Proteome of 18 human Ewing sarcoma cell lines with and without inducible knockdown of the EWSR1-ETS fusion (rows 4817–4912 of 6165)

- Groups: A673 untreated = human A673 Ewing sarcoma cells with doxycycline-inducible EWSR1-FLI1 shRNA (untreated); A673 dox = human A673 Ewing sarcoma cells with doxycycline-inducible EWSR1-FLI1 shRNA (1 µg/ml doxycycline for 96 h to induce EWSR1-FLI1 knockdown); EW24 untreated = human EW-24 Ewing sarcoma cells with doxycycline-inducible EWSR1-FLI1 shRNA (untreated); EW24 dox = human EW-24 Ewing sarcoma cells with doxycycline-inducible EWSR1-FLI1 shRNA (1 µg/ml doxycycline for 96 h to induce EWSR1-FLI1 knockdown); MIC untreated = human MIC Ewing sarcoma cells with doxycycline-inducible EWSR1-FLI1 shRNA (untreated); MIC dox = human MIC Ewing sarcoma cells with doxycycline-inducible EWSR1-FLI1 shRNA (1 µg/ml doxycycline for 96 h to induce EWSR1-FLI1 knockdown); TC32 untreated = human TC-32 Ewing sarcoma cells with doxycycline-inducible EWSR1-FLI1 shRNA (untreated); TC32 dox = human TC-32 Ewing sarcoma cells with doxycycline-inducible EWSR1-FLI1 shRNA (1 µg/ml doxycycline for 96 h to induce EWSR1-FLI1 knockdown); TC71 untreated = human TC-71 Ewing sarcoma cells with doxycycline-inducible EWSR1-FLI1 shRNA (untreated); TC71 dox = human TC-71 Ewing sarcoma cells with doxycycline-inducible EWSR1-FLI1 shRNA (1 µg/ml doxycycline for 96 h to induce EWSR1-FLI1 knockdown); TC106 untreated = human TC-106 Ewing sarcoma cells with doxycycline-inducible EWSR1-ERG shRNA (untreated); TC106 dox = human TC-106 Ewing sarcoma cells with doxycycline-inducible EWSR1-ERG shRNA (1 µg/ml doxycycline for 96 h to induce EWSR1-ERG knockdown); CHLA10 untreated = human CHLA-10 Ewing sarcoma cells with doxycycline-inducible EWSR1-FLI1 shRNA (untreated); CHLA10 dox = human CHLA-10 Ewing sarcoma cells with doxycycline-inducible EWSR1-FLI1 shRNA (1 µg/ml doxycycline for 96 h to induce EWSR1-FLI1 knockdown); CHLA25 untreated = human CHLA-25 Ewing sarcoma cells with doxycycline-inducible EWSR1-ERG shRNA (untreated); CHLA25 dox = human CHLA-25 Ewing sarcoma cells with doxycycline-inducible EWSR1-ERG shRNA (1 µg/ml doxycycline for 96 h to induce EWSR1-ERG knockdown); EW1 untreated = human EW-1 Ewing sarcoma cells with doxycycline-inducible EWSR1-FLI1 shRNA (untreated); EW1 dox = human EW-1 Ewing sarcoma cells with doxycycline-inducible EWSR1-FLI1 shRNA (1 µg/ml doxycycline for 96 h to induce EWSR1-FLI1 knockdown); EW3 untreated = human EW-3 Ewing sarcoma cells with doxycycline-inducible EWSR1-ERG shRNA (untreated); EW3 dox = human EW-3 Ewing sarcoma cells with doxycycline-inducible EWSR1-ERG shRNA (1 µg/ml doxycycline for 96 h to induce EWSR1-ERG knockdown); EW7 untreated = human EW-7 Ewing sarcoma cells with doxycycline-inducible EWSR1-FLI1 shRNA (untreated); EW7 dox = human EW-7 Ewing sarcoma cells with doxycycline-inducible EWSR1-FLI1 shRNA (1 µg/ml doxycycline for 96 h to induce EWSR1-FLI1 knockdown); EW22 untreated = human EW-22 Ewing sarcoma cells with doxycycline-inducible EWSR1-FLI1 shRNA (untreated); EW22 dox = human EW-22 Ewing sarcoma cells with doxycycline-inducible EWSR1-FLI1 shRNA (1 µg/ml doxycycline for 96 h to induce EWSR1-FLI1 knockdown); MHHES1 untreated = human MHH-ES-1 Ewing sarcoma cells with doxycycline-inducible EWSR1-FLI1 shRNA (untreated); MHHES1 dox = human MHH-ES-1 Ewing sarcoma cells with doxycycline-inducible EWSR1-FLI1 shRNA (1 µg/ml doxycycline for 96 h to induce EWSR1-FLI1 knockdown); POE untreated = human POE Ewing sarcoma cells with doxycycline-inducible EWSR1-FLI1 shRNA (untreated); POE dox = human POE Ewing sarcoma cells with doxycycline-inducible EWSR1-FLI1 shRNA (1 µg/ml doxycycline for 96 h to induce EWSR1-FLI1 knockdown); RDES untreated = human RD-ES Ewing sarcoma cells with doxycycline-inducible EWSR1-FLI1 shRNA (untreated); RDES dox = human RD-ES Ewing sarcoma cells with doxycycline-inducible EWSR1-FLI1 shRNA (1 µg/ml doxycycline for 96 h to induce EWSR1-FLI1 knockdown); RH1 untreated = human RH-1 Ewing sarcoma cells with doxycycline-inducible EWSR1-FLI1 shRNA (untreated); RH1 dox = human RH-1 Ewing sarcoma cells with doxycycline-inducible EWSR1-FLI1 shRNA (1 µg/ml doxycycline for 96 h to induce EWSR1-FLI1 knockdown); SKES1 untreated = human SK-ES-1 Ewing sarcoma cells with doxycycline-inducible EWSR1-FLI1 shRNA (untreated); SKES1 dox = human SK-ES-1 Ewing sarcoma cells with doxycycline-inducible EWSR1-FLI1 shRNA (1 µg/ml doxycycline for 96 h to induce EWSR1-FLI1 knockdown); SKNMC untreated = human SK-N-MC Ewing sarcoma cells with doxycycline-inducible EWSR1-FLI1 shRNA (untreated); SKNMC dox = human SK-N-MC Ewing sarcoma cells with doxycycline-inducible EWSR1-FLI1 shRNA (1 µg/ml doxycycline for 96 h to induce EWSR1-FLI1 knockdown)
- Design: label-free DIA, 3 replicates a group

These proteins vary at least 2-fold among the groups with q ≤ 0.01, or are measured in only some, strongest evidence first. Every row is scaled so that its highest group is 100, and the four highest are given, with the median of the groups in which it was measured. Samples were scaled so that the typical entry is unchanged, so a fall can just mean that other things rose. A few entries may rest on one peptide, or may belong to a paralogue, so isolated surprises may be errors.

Polymerase delta-interacting protein 3 (POLDIP3) [Q9BY77]: MIC untreated (100), MIC dox (92), MHHES1 untreated (85), CHLA25 untreated (64), median of 36 (56); Aurora kinase B (AURKB) [Q96GD4]: RH1 untreated (100), TC71 untreated (94), A673 untreated (79), MIC untreated (64), median of 30 (37); Uncharacterized protein NKAPD1 (NKAPD1) [Q6ZUT1]: MHHES1 dox (100), MHHES1 untreated (95), SKNMC untreated (15), A673 dox (14), median of 6 (14); Vitamin K-dependent protein S (PROS1) [P07225]: TC106 untreated (100), CHLA25 untreated (90), TC106 dox (70), CHLA10 dox (63), median of 10 (34); Heterogeneous nuclear ribonucleoproteins A2/B1 (HNRNPA2B1) [P22626]: CHLA10 dox (100), MIC untreated (97), CHLA10 untreated (96), MIC dox (83), median of 36 (57); NADH-ubiquinone oxidoreductase chain 4 (MT-ND4) [P03905]: CHLA10 dox (100), CHLA10 untreated (93), TC71 untreated (83), EW3 untreated (80), median of 34 (56); BUB3-interacting and GLEBS motif-containing protein ZNF207 (ZNF207) [O43670]: EW24 untreated (100), EW24 dox (94), SKNMC dox (93), EW3 untreated (91), median of 36 (70); Elongation factor 2 (EEF2) [P13639]: EW1 untreated (100), RDES untreated (99), A673 untreated (97), CHLA10 untreated (96), median of 36 (73); Sentrin-specific protease 1 (SENP1) [Q9P0U3]: CHLA10 dox (100), RH1 untreated (80), CHLA10 untreated (75), SKNMC dox (73), median of 16 (54); Eukaryotic translation initiation factor 3 subunit F (EIF3F) [O00303]: CHLA25 dox (100), TC71 untreated (98), POE untreated (96), A673 untreated (92), median of 36 (81); Rho GTPase-activating protein 7 (DLC1) [Q96QB1]: TC106 dox (100), MIC dox (42), CHLA10 untreated (39), EW7 untreated (33), median of 36 (14); Bcl-2-associated transcription factor 1 (BCLAF1) [Q9NYF8]: MHHES1 untreated (100), POE dox (99), RDES untreated (97), SKES1 dox (94), median of 36 (73); Zinc finger protein 444 (ZNF444) [Q8N0Y2]: TC106 dox (100), RDES dox (91), MHHES1 dox (79), A673 dox (76), median of 36 (55); Kinesin-like protein KIF21A (KIF21A) [Q7Z4S6]: TC32 untreated (100), TC32 dox (93), CHLA10 untreated (71), EW1 dox (69), median of 36 (40); SR-related and CTD-associated factor 8 (SCAF8) [Q9UPN6]: RDES untreated (100), POE untreated (100), EW7 untreated (99), EW7 dox (86), median of 36 (43); Polymerase delta-interacting protein 2 (POLDIP2) [Q9Y2S7]: SKNMC untreated (100), EW24 untreated (95), EW24 dox (94), TC32 untreated (92), median of 36 (66); E3 ubiquitin-protein ligase UBR2 (UBR2) [Q8IWV8]: RH1 dox (100), RH1 untreated (98), EW1 untreated (41), EW1 dox (41), median of 10 (37); Ankyrin-2 (ANK2) [Q01484]: CHLA10 untreated (100), POE dox (89), CHLA10 dox (88), POE untreated (82), median of 36 (69); Small ribosomal subunit protein eS19 (RPS19) [P39019]: TC71 untreated (100), TC32 untreated (99), MHHES1 untreated (89), TC32 dox (87), median of 36 (68); Probable RNA-binding protein 23 (RBM23) [Q86U06]: TC106 dox (100), EW3 dox (90), TC106 untreated (70), SKES1 dox (59), median of 20 (44); DNA-3-methyladenine glycosylase (MPG) [P29372]: EW1 untreated (100), CHLA25 dox (95), TC71 untreated (75), CHLA25 untreated (74), median of 30 (38).
E3 ubiquitin-protein ligase RBX1 (RBX1) [P62877]: CHLA25 dox (100), TC71 dox (96), MHHES1 dox (95), TC106 untreated (87), median of 36 (61); Microtubule-associated protein RP/EB family member 1 (MAPRE1) [Q15691]: RDES dox (100), TC32 dox (86), EW7 dox (65), TC32 untreated (55), median of 36 (34); Tripartite motif-containing protein 3 (TRIM3) [O75382]: POE untreated (100), POE dox (79), A673 untreated (40), A673 dox (27), median of 6 (27); Mitogen-activated protein kinase 6 (MAPK6) [Q16659]: TC106 untreated (100), TC106 dox (82), CHLA25 untreated (63), CHLA25 dox (62), median of 36 (45); Nuclear pore complex protein Nup98-Nup96 (NUP98) [P52948]: EW1 untreated (100), TC71 dox (98), EW1 dox (82), TC71 untreated (79), median of 36 (57); Quinone oxidoreductase PIG3 (TP53I3) [Q53FA7]: TC71 untreated (100), TC71 dox (91), POE dox (57), POE untreated (42), median of 6 (42); La-related protein 6 (LARP6) [Q9BRS8]: RH1 dox (100), A673 dox (91), RH1 untreated (90), RDES dox (70), median of 12 (58); Small ribosomal subunit protein uS12 (RPS23) [P62266]: TC71 untreated (100), TC32 untreated (85), EW1 untreated (83), RH1 untreated (81), median of 36 (66); 1-phosphatidylinositol 4,5-bisphosphate phosphodiesterase delta-1 (PLCD1) [P51178]: EW3 dox (100), MIC dox (98), EW3 untreated (67), MIC untreated (40), median of 22 (24); F-box/LRR-repeat protein 18 (FBXL18) [Q96ME1]: EW3 untreated (100), EW3 dox (93), EW24 dox (91), TC106 untreated (88), median of 36 (61); Large ribosomal subunit protein eL14 (RPL14) [P50914]: TC32 untreated (100), TC71 untreated (99), RDES untreated (94), RH1 untreated (92), median of 36 (71); Protein 4.1 (EPB41) [P11171]: CHLA25 untreated (100), MHHES1 untreated (79), EW22 dox (71), SKES1 untreated (70), median of 36 (52); ATP-dependent RNA helicase DDX50 (DDX50) [Q9BQ39]: CHLA25 untreated (100), MIC untreated (100), MIC dox (97), EW1 untreated (95), median of 36 (57); Protein TOPAZ1 (TOPAZ1) [Q8N9V7]: TC106 dox (100), CHLA25 untreated (99), EW1 untreated (96), TC106 untreated (93), median of 36 (56); 60S ribosomal export protein NMD3 (NMD3) [Q96D46]: TC71 untreated (100), EW1 untreated (74), TC32 untreated (73), EW1 dox (70), median of 36 (34); Splicing factor 3B subunit 3 (SF3B3) [Q15393]: TC71 untreated (100), RDES dox (88), TC71 dox (84), RDES untreated (84), median of 36 (67); Vacuolar protein-sorting-associated protein 36 (VPS36) [Q86VN1]: CHLA25 dox (100), CHLA25 untreated (90), RH1 dox (89), RH1 untreated (86), median of 18 (58); RNA-binding region-containing protein 3 (RNPC3) [Q96LT9]: SKNMC dox (100), SKNMC untreated (91), POE untreated (84), POE dox (83), median of 34 (53); Cyclic AMP-dependent transcription factor ATF-2 (ATF2) [P15336]: A673 untreated (100), TC32 untreated (97), TC32 dox (96), SKNMC dox (83), median of 32 (58); Intraflagellar transport protein 81 homolog (IFT81) [Q8WYA0]: TC106 dox (100), TC106 untreated (73), RDES untreated (16), RDES dox (15); Dol-P-Man:Man(5)GlcNAc(2)-PP-Dol alpha-1,3-mannosyltransferase (ALG3) [Q92685]: RH1 dox (100), RH1 untreated (95), POE untreated (88), RDES untreated (80), median of 30 (51).
N-myc-interactor (NMI) [Q13287]: EW7 dox (100), TC32 untreated (100), MHHES1 untreated (86), TC32 dox (86), median of 10 (84); Guanine nucleotide-binding protein-like 3-like protein (GNL3L) [Q9NVN8]: RH1 untreated (100), TC106 untreated (91), RH1 dox (90), TC106 dox (85), median of 18 (69); Enhancer of rudimentary homolog (ERH) [P84090]: TC106 dox (100), TC71 dox (81), TC106 untreated (79), CHLA25 untreated (77), median of 36 (40); Raftlin (RFTN1) [Q14699]: RDES dox (100), CHLA10 dox (50), RDES untreated (49), CHLA10 untreated (39), median of 10 (14); Y-box-binding protein 1 (YBX1) [P67809]: SKNMC untreated (100), TC71 untreated (95), MHHES1 untreated (88), SKNMC dox (87), median of 36 (65); ATP synthase peripheral stalk subunit F6, mitochondrial (ATP5PF) [P18859]: TC106 dox (100), TC106 untreated (72), CHLA25 dox (60), SKES1 untreated (59), median of 24 (31); Small ribosomal subunit protein eS1 (RPS3A) [P61247]: TC71 untreated (100), TC106 untreated (88), TC32 untreated (86), EW1 untreated (85), median of 36 (69); Large ribosomal subunit protein eL24 (RPL24) [P83731]: TC32 untreated (100), TC32 dox (98), TC71 untreated (93), TC71 dox (90), median of 36 (71); Polypyrimidine tract-binding protein 2 (PTBP2) [Q9UKA9]: EW3 untreated (100), MIC untreated (95), CHLA10 untreated (90), RH1 untreated (80), median of 36 (57); Transmembrane emp24 domain-containing protein 9 (TMED9) [Q9BVK6]: TC106 dox (100), TC106 untreated (93), EW22 dox (85), MHHES1 untreated (84), median of 36 (51); PRAME family member 12 (PRAMEF12) [O95522]: POE untreated (100), POE dox (95), EW24 dox (93), EW7 untreated (88), median of 30 (53); Rho-related BTB domain-containing protein 3 (RHOBTB3) [O94955]: RDES dox (100), A673 untreated (87), RDES untreated (80), EW1 untreated (78), median of 36 (50); Sterile alpha motif domain-containing protein 1 (SAMD1) [Q6SPF0]: EW7 untreated (100), CHLA10 untreated (82), TC71 untreated (81), TC32 dox (74), median of 34 (48); Breast cancer metastasis-suppressor 1 (BRMS1) [Q9HCU9]: POE dox (100), POE untreated (89), MHHES1 untreated (72), MHHES1 dox (55), median of 18 (30); Transmembrane emp24 domain-containing protein 2 (TMED2) [Q15363]: TC71 dox (100), A673 dox (93), EW1 dox (88), RDES dox (80), median of 36 (67); Sulfide:quinone oxidoreductase, mitochondrial (SQOR) [Q9Y6N5]: A673 dox (100), A673 untreated (91), EW7 dox (89), EW7 untreated (82), median of 6 (82); Collagen alpha-1(XV) chain (COL15A1) [P39059]: TC71 untreated (100), EW7 untreated (95), TC32 dox (92), CHLA25 untreated (75), median of 36 (49); Phosphoglycerate kinase 2 (PGK2) [P07205]: CHLA10 untreated (100), CHLA10 dox (75), MHHES1 untreated (49), TC71 untreated (46), median of 10 (39); Volume-regulated anion channel subunit LRRC8A (LRRC8A) [Q8IWT6]: SKES1 untreated (100), SKES1 dox (97), RDES dox (85), RDES untreated (79), median of 14 (60); Endonuclease domain-containing 1 protein (ENDOD1) [O94919]: MHHES1 dox (100), A673 dox (45), CHLA25 untreated (15), MHHES1 untreated (15), median of 6 (15); CXXC-type zinc finger protein 1 (CXXC1) [Q9P0U4]: RH1 untreated (100), CHLA10 dox (97), RH1 dox (92), CHLA10 untreated (84), median of 24 (51).
Prostamide/prostaglandin F synthase (PRXL2B) [Q8TBF2]: EW22 untreated (100), SKES1 untreated (96), EW22 dox (95), SKES1 dox (82), median of 6 (82); E3 ubiquitin-protein ligase TRIP12 (TRIP12) [Q14669]: RH1 untreated (100), TC32 dox (93), EW1 untreated (89), TC32 untreated (89), median of 36 (64); Transcription factor 20 (TCF20) [Q9UGU0]: CHLA25 dox (100), CHLA25 untreated (77), MIC untreated (29), MIC dox (27), median of 22 (19); Nuclear protein localization protein 4 homolog (NPLOC4) [Q8TAT6]: EW24 dox (100), MIC dox (100), EW24 untreated (98), MIC untreated (97), median of 36 (70); Exosome complex component RRP45 (EXOSC9) [Q06265]: TC71 untreated (100), EW7 untreated (84), TC71 dox (77), EW1 dox (77), median of 36 (64); Protein TASOR (TASOR) [Q9UK61]: TC71 untreated (100), EW24 untreated (83), CHLA25 untreated (81), EW24 dox (79), median of 18 (65); Sialidase-2 (NEU2) [Q9Y3R4]: RDES untreated (100), MIC untreated (95), RDES dox (92), TC32 dox (90), median of 36 (66); Large ribosomal subunit protein uL10 (RPLP0) [P05388]: TC32 untreated (100), TC71 untreated (98), EW22 untreated (93), RDES untreated (90), median of 36 (77); pre-mRNA 3' end processing protein WDR33 (WDR33) [Q9C0J8]: MIC untreated (100), MIC dox (94), TC106 untreated (89), RH1 untreated (88), median of 34 (63); CKLF-like MARVEL transmembrane domain-containing protein 3 (CMTM3) [Q96MX0]: EW22 untreated (100), EW22 dox (93), CHLA25 dox (85), CHLA25 untreated (78), median of 16 (41); Frizzled-7 (FZD7) [O75084]: EW7 dox (100), EW7 untreated (51), TC106 dox (47), TC106 untreated (27), median of 6 (27); TBC1 domain family member 4 (TBC1D4) [O60343]: CHLA10 dox (100), TC32 dox (84), EW1 dox (83), SKES1 untreated (69), median of 36 (39); Elongation factor G, mitochondrial (GFM1) [Q96RP9]: TC71 dox (100), SKES1 dox (100), TC71 untreated (94), RH1 dox (89), median of 36 (67); NF-kappa-B essential modulator (IKBKG) [Q9Y6K9]: TC32 dox (100), TC32 untreated (87), CHLA10 dox (81), CHLA10 untreated (75), median of 12 (55); Bromodomain-containing protein 7 (BRD7) [Q9NPI1]: SKES1 untreated (100), SKES1 dox (67), A673 untreated (46), TC71 untreated (41), median of 10 (33); Ribosome production factor 2 homolog (RPF2) [Q9H7B2]: TC71 dox (100), TC71 untreated (95), EW3 dox (91), EW3 untreated (91), median of 36 (74); Peptidyl-prolyl cis-trans isomerase-like 1 (PPIL1) [Q9Y3C6]: CHLA10 untreated (100), RDES dox (99), RDES untreated (88), CHLA10 dox (88), median of 36 (67); Cytoskeleton-associated protein 2 (CKAP2) [Q8WWK9]: TC106 dox (100), TC71 dox (80), CHLA25 untreated (79), TC106 untreated (76), median of 26 (38); Leucine-rich repeat serine/threonine-protein kinase 2 (LRRK2) [Q5S007]: RDES dox (100), EW3 dox (99), POE dox (92), MIC dox (91), median of 36 (49); Zinc finger protein 148 (ZNF148) [Q9UQR1]: SKES1 dox (100), SKES1 untreated (83), RH1 dox (64), RH1 untreated (59), median of 8 (49); Pre-mRNA-processing factor 6 (PRPF6) [O94906]: RH1 dox (100), RH1 untreated (98), EW24 untreated (95), EW24 dox (90), median of 36 (68).
Kinetochore protein Spc24 (SPC24) [Q8NBT2]: RH1 untreated (100), RH1 dox (93), TC32 untreated (86), MHHES1 untreated (83), median of 14 (57); H/ACA ribonucleoprotein complex subunit 1 (GAR1) [Q9NY12]: EW22 dox (100), EW1 untreated (88), EW1 dox (80), EW22 untreated (79), median of 36 (57); Pannexin-1 (PANX1) [Q96RD7]: SKNMC dox (100), SKNMC untreated (99), EW22 untreated (22), A673 untreated (17), median of 6 (17); Striatin-interacting protein 2 (STRIP2) [Q9ULQ0]: TC32 untreated (100), TC32 dox (100), MIC dox (64), MIC untreated (64), median of 14 (53); Polyadenylate-binding protein 1 (PABPC1) [P11940]: MHHES1 untreated (100), TC71 untreated (96), SKNMC untreated (96), A673 untreated (88), median of 36 (64); Zinc transporter ZIP9 (SLC39A9) [Q9NUM3]: MIC untreated (100), EW7 untreated (94), MIC dox (94), EW24 dox (91), median of 32 (64); Protein FAM193A (FAM193A) [P78312]: RH1 untreated (100), RH1 dox (94), EW7 dox (76), EW7 untreated (76), median of 14 (56); Apoptosis regulator Bcl-2 (BCL2) [P10415]: EW24 untreated (100), EW3 untreated (88), EW24 dox (82), CHLA10 untreated (76), median of 14 (66); Versican core protein (VCAN) [P13611]: CHLA25 dox (100), CHLA25 untreated (98), A673 dox (87), A673 untreated (86), median of 18 (60); Unconventional myosin-Vc (MYO5C) [Q9NQX4]: EW1 untreated (100), EW22 dox (97), CHLA25 untreated (90), CHLA25 dox (89), median of 36 (65); Phosphomannomutase 1 (PMM1) [Q92871]: A673 untreated (100), A673 dox (94), RDES untreated (85), RDES dox (80), median of 10 (52); Katanin p60 ATPase-containing subunit A1 (KATNA1) [O75449]: EW3 untreated (100), EW3 dox (90), EW22 untreated (47), MHHES1 untreated (42), median of 16 (35).